## Whole-cell proteome of Bordetella pertussis Tohama I wild type and an hfq deletion mutant grown with and without added iron (1 to 177 of 532)

Hfq is a bacterial RNA chaperone that helps small regulatory RNAs pair with their target mRNAs, so it controls protein output after transcription. Wild-type Bordetella pertussis Tohama I and an isogenic strain lacking hfq were grown to late exponential phase in Steiner-Scholte medium, either with iron sulfate added or without it. Iron starvation is one of the main stresses the whooping cough pathogen meets inside its host. Whole cells were lysed in urea/thiourea and their proteins compared across the four strain and medium combinations.

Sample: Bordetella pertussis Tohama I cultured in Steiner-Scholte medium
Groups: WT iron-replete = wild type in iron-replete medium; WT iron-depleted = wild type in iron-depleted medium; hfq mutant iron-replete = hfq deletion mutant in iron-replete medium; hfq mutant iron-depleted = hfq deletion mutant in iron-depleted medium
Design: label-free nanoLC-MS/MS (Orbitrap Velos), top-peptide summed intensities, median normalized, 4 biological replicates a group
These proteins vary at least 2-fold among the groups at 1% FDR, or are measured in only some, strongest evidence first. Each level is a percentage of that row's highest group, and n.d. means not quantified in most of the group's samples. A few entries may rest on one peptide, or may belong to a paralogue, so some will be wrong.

| gene | protein name | WT iron-replete | WT iron-depleted | hfq mutant iron-replete | hfq mutant iron-depleted |
| --- | --- | --- | --- | --- | --- |
| BP2073 | PNPLA domain-containing protein | <1 | 100 | <1 | <1 |
| dnaE | DNA polymerase III subunit alpha | 4 | 4 | <1 | 100 |
| BP3131 | Oxygenase | 21 | <1 | 100 | 13 |
| thrB | Homoserine kinase | 100 | 91 | 57 | 3 |
| BP0665 | Thymidine diphosphoglucose 4,6-dehydratase | n.d. | 2 | 84 | 100 |
| BP1358 | Exported protein | 8 | <1 | 100 | 44 |
| BP1532 | Amino acid-binding periplasmic protein | 16 | 1 | 100 | 12 |
| BP2759 | Beta-ketoadipyl-CoA thiolase | n.d. | <1 | n.d. | 100 |
| BP3058 | SAM-dependent methyltransferase | 2 | 3 | n.d. | 100 |
| nrdR | Transcriptional repressor NrdR | 73 | 100 | 59 | 5 |
| clpA | ATP-dependent clp protease ATP-binding | 100 | 59 | 45 | 5 |
| pheS | Phenylalanine--tRNA ligase alpha subunit | 6 | 100 | 46 | 19 |
| pheT | Phenylalanine--tRNA ligase beta subunit | 100 | 71 | 93 | 5 |
| BP0659 | Probable zinc-binding dehydrogenase | 100 | 3 | 82 | 17 |
| BP0663 | Uncharacterized protein | 8 | 6 | 100 | 67 |
| lysA | Diaminopimelate decarboxylase | 77 | 39 | 9 | 100 |
| acnB | Aconitate hydratase B | 12 | 7 | 100 | 4 |
| BP1467 | Iron-sulfur cluster carrier protein | 100 | 3 | 94 | n.d. |
| fumC | Fumarate hydratase class II | 9 | 100 | 10 | 68 |
| BP1563 | Chromate reductase | 4 | 51 | 67 | 100 |
| BP1561 | Exported protein | 7 | 100 | 11 | 74 |
| trpE | Anthranilate synthase component 1 | 86 | 8 | 100 | 8 |
| BP2889 | C'cytochrome | 100 | 15 | 99 | 6 |
| BP3568 | Exported protein | 31 | 5 | 100 | 39 |
| metH | Methionine synthase | 22 | 5 | 100 | 59 |
| coaD | Phosphopantetheine adenylyltransferase | 7 | 15 | 55 | 100 |
| trxC | Thioredoxin 2 | 100 | 11 | 26 | 5 |
| birA | biotin--[biotin carboxyl-carrier protein] ligase | n.d. | 100 | n.d. | 5 |
| rnr | Ribonuclease R | 9 | 12 | 100 | 62 |
| BP2225 | Phospholipase | 1 | 10 | 6 | 100 |
| hisE | Phosphoribosyl-ATP pyrophosphatase | 9 | 7 | 8 | 100 |
| rplX | Large ribosomal subunit protein uL24 | 98 | 41 | 100 | 7 |
| BP3117 | Restriction endonuclease | 4 | 5 | 15 | 100 |
| BP1728 | Glutaredoxin | 100 | 5 | 69 | 6 |
| coaE | Dephospho-CoA kinase | n.d. | 6 | n.d. | 100 |
| holB | DNA polymerase III, delta' subunit | n.d. | 3 | n.d. | 100 |
| nuoF | NADH-quinone oxidoreductase subunit F | 26 | 9 | 25 | 100 |
| BP0354 | Probable ornithine cyclodeaminase | 100 | 3 | 6 | n.d. |
| ppk | Polyphosphate kinase | 100 | 9 | 12 | 7 |
| pntaA | NAD(P) transhydrogenase subunit alpha part 1 | 11 | 10 | 100 | 70 |
| BP1320 | Pyridoxal phosphate homeostasis protein | 31 | 76 | 8 | 100 |
| hscB | Co-chaperone protein HscB homolog | 4 | 10 | 6 | 100 |
| BP1605 | Iron binding protein | 6 | 100 | 10 | 61 |
| BP3575 | Exported protein | 53 | 15 | 100 | 8 |
| BP3238 | Glycosyl transferase | 100 | 57 | 66 | 3 |
| rpe | Ribulose-phosphate 3-epimerase | 14 | 12 | 19 | 100 |
| murA | UDP-N-acetylglucosamine 1-carboxyvinyltransferase | n.d. | 4 | n.d. | 100 |
| BP0356 | GntR-family transcription regulator | 9 | 19 | 14 | 100 |
| acnA | Aconitate hydratase | 100 | 13 | 94 | 34 |
| BP0634 | Probable acyl-CoA dehydrogenase | 100 | 2 | 68 | 70 |
| BP3838 | UbiE/COQ5 methyltransferase family protein | 18 | 96 | 13 | 100 |
| BP0178 | Lipoprotein | 29 | 59 | 100 | 8 |
| gpsA | Glycerol-3-phosphate dehydrogenase [NAD(P)+] | n.d. | 10 | 100 | n.d. |
| katA | Catalase | 75 | 12 | 100 | 16 |
| fadD | Long-chain-fatty-acid--CoA ligase | 6 | 5 | 100 | 84 |
| lolB | Outer-membrane lipoprotein LolB | 16 | 30 | 14 | 100 |
| BP3577 | ABC transporter ATP-binding protein | 20 | 8 | 83 | 100 |
| BP3268 | peptidoglycan lytic exotransglycosylase | 100 | 19 | 32 | 9 |
| cya | Bifunctional hemolysin/adenylate cyclase | 100 | 24 | 59 | 4 |
| oplaH | 5-oxoprolinase | 100 | 22 | 97 | 13 |
| ldcA | Muramoyltetrapeptide carboxypeptidase | 25 | 100 | 9 | 93 |
| BP0664 | Exported protein | 6 | 16 | 83 | 100 |
| rkpK | UDP-glucose 6-dehydrogenase | 10 | 25 | 100 | 24 |
| BP0727 | Probable transcriptional regulator | 4 | 100 | 3 | 15 |
| purK | N5-carboxyaminoimidazole ribonucleotide synthase | 100 | 10 | 84 | 20 |
| BP2644 | Glycerol-3-phosphate dehydrogenase | 19 | 100 | 12 | 6 |
| dnaG | DNA primase | n.d. | 100 | 5 | 53 |
| BP2093 | Enoyl-CoA hydratase/isomerase-like protein | 6 | 4 | 41 | 100 |
| parE | DNA topoisomerase 4 subunit B | 22 | 27 | 18 | 100 |
| BP1587 | YicC family protein | 15 | 100 | 12 | 26 |
| BP0964 | 3-methylmercaptopropionyl-CoA dehydrogenase | 60 | 9 | 100 | 70 |
| BP0301 | ABC transporter substrate binding protein | 19 | 16 | 100 | 54 |
| lapB | Lipopolysaccharide assembly protein B | 11 | 100 | 15 | 60 |
| BP2446 | Large ribosomal RNA subunit accumulation protein YceD | 44 | 100 | 44 | 14 |
| BP2452 | UPF0246 protein BP2452 | 13 | 100 | 14 | 26 |
| BP3529 | PKHD-type hydroxylase BP3529 | 17 | 100 | 19 | 79 |
| BP3468 | Molybdenum cofactor sulfurase middle domain-containing protein | 11 | 45 | 56 | 100 |
| BP2661 | Exported protein | 21 | 8 | 100 | n.d. |
| pyrD | Dihydroorotate dehydrogenase (quinone) | 100 | 20 | 16 | 95 |
| BP3754 | Glutamate synthase [NADPH] small chain | 37 | 5 | 100 | 10 |
| parC | DNA topoisomerase 4 subunit A | 18 | 28 | 16 | 100 |
| BP0500 | DUF3120 domain-containing protein | n.d. | 100 | 9 | 47 |
| BP1900 | Exported protein | 41 | 16 | 100 | 94 |
| leuD2 | 3-isopropylmalate dehydratase small subunit 2 | 100 | 14 | 90 | 10 |
| BP2802 | Exported protein | 8 | n.d. | 100 | 52 |
| petB | Cytochrome b | 83 | 7 | 100 | 26 |
| bopD | Outer protein D | 8 | 100 | 8 | 50 |
| secB | Protein-export protein SecB | 100 | 92 | 22 | 13 |
| BP3322 | Binding-protein-dependent transport protein | 9 | n.d. | 100 | 25 |
| thrS | Threonine--tRNA ligase | 94 | 24 | 100 | 31 |
| pstS | Phosphate-binding protein PstS | 24 | 100 | 8 | 58 |
| ilvD1 | Dihydroxy-acid dehydratase 1 | 92 | 23 | 100 | 42 |
| BP2403 | Electron transfer flavoprotein-ubiquinone oxidoreductase | 50 | n.d. | 100 | 15 |
| accD | Acetyl-coenzyme A carboxylase carboxyl transferase subunit beta | 40 | 32 | 100 | 20 |
| BP0683 | 4,5-dihydroxyphthalate decarboxylase | 100 | 22 | 85 | 20 |
| BP3136 | Sulfatase | 20 | 60 | 100 | 11 |
| dnaX | DNA polymerase III subunit gamma/tau | 23 | 30 | 20 | 100 |
| catJ | 3-oxoadipate CoA-transferase subunit B | 17 | 100 | 63 | 82 |
| ilvG | Acetolactate synthase large subunit | 100 | 21 | 76 | 26 |
| smoM | Periplasmic solute-binding protein | 30 | 18 | 77 | 100 |
| BP1480 | Exported protein | 51 | 16 | 100 | 20 |
| fahA | fumarylacetoacetase | 51 | 12 | 100 | 36 |
| aroE | Shikimate dehydrogenase (NADP(+)) | 22 | 33 | 21 | 100 |
| lldD | L-lactate dehydrogenase | 18 | 100 | 19 | 75 |
| hisZ | ATP phosphoribosyltransferase regulatory subunit | 16 | 79 | 100 | 29 |
| BP0924 | Transcriptional regulator | 20 | 65 | 21 | 100 |
| pgm | Phosphoglucomutase | 27 | 33 | 29 | 100 |
| mpl | UDP-N-acetylmuramate--L-alanyl-gamma-D-glutamyl-meso-2,6-diaminoheptandioate ligase | 20 | 33 | 24 | 100 |
| BP0529 | Autotransporter | 85 | 100 | 21 | 77 |
| BP2755 | Exported protein | 8 | 17 | 100 | 75 |
| BP1948 | Branched-chain amino acid-binding protein | 15 | 11 | 100 | 65 |
| BP3116 | site-specific DNA-methyltransferase (adenine-specific) | 40 | 18 | 100 | 56 |
| typA | Large ribosomal subunit assembly factor BipA | 100 | 59 | 39 | 23 |
| serC | Phosphoserine aminotransferase | 22 | 39 | 26 | 100 |
| leuC | 3-isopropylmalate dehydratase large subunit | 100 | 21 | 75 | 15 |
| ctaD | Cytochrome c oxidase subunit 1 | n.d. | n.d. | 100 | 10 |
| BP2447 | 7-methyl-GTP pyrophosphatase | 100 | 24 | 39 | 29 |
| BP3521 | Membrane protein | 11 | 10 | 100 | 35 |
| BP2454 | Oxidoreductase | 71 | 100 | 22 | 29 |
| gltB | Glutamate synthase [NADPH] large chain | 43 | 17 | 100 | 46 |
| BP2948 | Riboflavin biosynthesis protein RibD | 100 | 90 | 70 | 23 |
| BP3328 | Aminoglycoside phosphotransferase domain-containing protein | 24 | 21 | 19 | 100 |
| rimP | Ribosome maturation factor RimP | 22 | 22 | 29 | 100 |
| BP3403 | UTP--glucose-1-phosphate uridylyltransferase | 54 | 48 | 24 | 100 |
| mucD | Probable periplasmic serine endoprotease DegP-like | 21 | 29 | 89 | 100 |
| BP0217 | 3-hydroxybutyryl-CoA dehydrogenase | 100 | 65 | 20 | n.d. |
| BP1355 | Probable LacI-family transcriptional regulator | n.d. | 30 | 20 | 100 |
| BP3320 | Cysteine dioxygenase | 32 | n.d. | 100 | 19 |
| BP0617 | TetR-family transcriptional regulator | 11 | 100 | n.d. | n.d. |
| BP0169 | Exported protein | 100 | 50 | 35 | 30 |
| BP3867 | Exported protein | n.d. | 6 | 20 | 100 |
| BP0701 | Arabinose-5-phosphate isomerase | 100 | 77 | 31 | 16 |
| BP2841 | Short-chain dehydrogenase | 100 | 24 | 41 | 26 |
| guaA | GMP synthase [glutamine-hydrolyzing] | 22 | 72 | 28 | 100 |
| BP3013 | Glyoxalase-like domain-containing protein | 24 | 79 | 45 | 100 |
| BP2017 | Haloacid-type dehydrogenase | 100 | 37 | 44 | 14 |
| gyrA | DNA gyrase subunit A | 100 | 32 | 29 | 33 |
| sdhB | Succinate dehydrogenase iron-sulfur subunit | 100 | 42 | 96 | 28 |
| lpxD | UDP-3-O-acylglucosamine N-acyltransferase | 31 | 100 | 98 | 55 |
| metG | Methionine--tRNA ligase | 100 | 30 | 80 | 30 |
| BP2352 | Periplasmic substrate-binding transport protein | 14 | n.d. | 100 | 83 |
| ftsI | Peptidoglycan D,D-transpeptidase FtsI | n.d. | 70 | 17 | 100 |
| argA | Amino-acid acetyltransferase | 100 | 24 | 21 | 40 |
| trpD | Anthranilate phosphoribosyltransferase | 24 | 89 | 26 | 100 |
| BP1305 | Formyl-CoA transferase | 100 | 17 | 42 | 22 |
| BP3438 | IclR family transcriptional regulator | 16 | 25 | 23 | 100 |
| BP2233 | Uncharacterized protein | 15 | 98 | 39 | 100 |
| hldD | ADP-L-glycero-D-manno-heptose-6-epimerase | 96 | 100 | 28 | 70 |
| ndk | Nucleoside diphosphate kinase | 100 | 66 | 25 | 56 |
| BP3425 | Carbonic anhydrase | 100 | 35 | 67 | 21 |
| lolC | Lipoprotein releasing system transmembrane protein | 11 | 100 | 41 | 56 |
| BP2909 | Protease TldD | 45 | 39 | 29 | 100 |
| pdhA | Pyruvate dehydrogenase E1 component, alpha subunit | 89 | 16 | 100 | 92 |
| BP2810 | Hydrolase | 100 | 22 | 91 | n.d. |
| dksA | RNA polymerase-binding transcription factor DksA | 44 | 77 | 100 | 29 |
| mnmA | tRNA-specific 2-thiouridylase MnmA | 31 | 46 | 100 | 100 |
| petC | Cytochrome C1 | 87 | 21 | 100 | 26 |
| ptsI | Phosphoenolpyruvate-protein phosphotransferase | n.d. | 11 | n.d. | 100 |
| sodB | Superoxide dismutase [Fe] | 89 | 24 | 100 | 44 |
| BP1874 | Amidase | 100 | 22 | 42 | 34 |
| ftsA | Cell division protein FtsA | 22 | 30 | 35 | 100 |
| bplC | Lipopolysaccharide biosynthesis protein | 61 | 19 | 100 | 51 |
| BP0732 | Exported protein | 100 | 16 | 99 | 11 |
| fpr | Ferredoxin--NADP reductase | n.d. | 17 | n.d. | 100 |
| ffh | Signal recognition particle protein | 80 | 54 | 100 | 35 |
| trpF | N-(5'-phosphoribosyl)anthranilate isomerase | n.d. | n.d. | 12 | 100 |
| rlmD | 23S rRNA (uracil(1939)-C(5))-methyltransferase RlmD | 100 | 7 | 46 | 20 |
| BP0870 | Exported protein | 100 | 70 | 88 | 30 |
| BP2966 | Probable carboxylesterase | 74 | 62 | 20 | 100 |
| dnaJ | Chaperone protein DnaJ | 100 | 29 | 33 | 45 |
| dadA | D-amino acid dehydrogenase small subunit | 42 | 79 | 28 | 100 |
| rpoD | RNA polymerase sigma factor RpoD | 100 | 43 | 37 | 28 |
| BP3440 | Exported protein | 53 | 34 | 100 | 27 |
| ychF | Ribosome-binding ATPase YchF | 49 | 32 | 32 | 100 |
| BP3522 | Membrane protein | n.d. | 83 | 100 | 13 |
| purC | Phosphoribosylaminoimidazole-succinocarboxamide synthase | 29 | 100 | 34 | 39 |
| BP2308 | Probable transcriptional regulatory protein BP2308 | 100 | 66 | 95 | 32 |

Iron-containing proteins such as the iron-sulfur cluster carrier BP1467 and the c' cytochrome BP2889 are high in both iron-replete groups and low or undetected in both iron-depleted ones. Class II fumarase FumC, which needs no iron, is highest in the iron-depleted groups, consistent with an iron-sparing response. Aconitase B, an iron-sulfur enzyme, peaks in the hfq mutant grown with iron and is low in both iron-depleted groups.